Title: Metabolites in soleus muscle of male and female mice with cardiac myocyte-specific ERα knockout

Soleus muscle was collected from aged (54-59-week-old) male and female mice in which estrogen receptor alpha (ERα) was deleted only in cardiac myocytes, and from floxed controls. Because the deletion is confined to the heart, any difference in skeletal muscle would arise indirectly, for example through circulating factors such as heart-derived extracellular vesicles. Polar metabolites were profiled by GC-MS after derivatization.

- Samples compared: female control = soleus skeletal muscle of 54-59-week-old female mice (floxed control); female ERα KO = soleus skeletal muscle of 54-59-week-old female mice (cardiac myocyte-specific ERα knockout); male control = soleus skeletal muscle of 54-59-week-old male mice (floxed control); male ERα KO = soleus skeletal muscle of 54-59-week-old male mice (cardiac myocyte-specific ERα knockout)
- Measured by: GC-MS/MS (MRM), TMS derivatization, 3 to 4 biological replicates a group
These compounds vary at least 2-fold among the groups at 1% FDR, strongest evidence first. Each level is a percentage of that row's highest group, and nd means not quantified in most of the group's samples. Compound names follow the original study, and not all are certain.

- 2-Hydroxy-3-methylbutyric acid	female control = 27, female ERα KO = 26, male control = 100, male ERα KO = 91
- 2-Hydroxyisobutyric acid	female control = 28, female ERα KO = 34, male control = 94, male ERα KO = 100
- beta-Alanine	female control = 26, female ERα KO = 23, male control = 95, male ERα KO = 100
- Cystathionine	female control = 32, female ERα KO = 47, male control = 96, male ERα KO = 100
- D-2-Aminobutyric acid	female control = 100, female ERα KO = 44, male control = 34, male ERα KO = 24
- Adenosine	female control = 31, female ERα KO = 22, male control = 100, male ERα KO = 81
- 4-Hydroxyproline	female control = 36, female ERα KO = 30, male control = 100, male ERα KO = 92
- Cadaverine	female control = 33, female ERα KO = 37, male control = 90, male ERα KO = 100
- Hypotaurine	female control = 36, female ERα KO = 37, male control = 87, male ERα KO = 100
- Uridine	female control = 46, female ERα KO = 41, male control = 57, male ERα KO = 100

Most of the variation follows sex rather than genotype: 2-hydroxy-3-methylbutyric acid, 2-hydroxyisobutyric acid, beta-alanine, cystathionine, 4-hydroxyproline, adenosine and hypotaurine are all much higher in males. D-2-aminobutyric acid stands out as highest in female controls, at more than twice the level in female knockouts. Uridine is highest in male knockouts, well above male controls.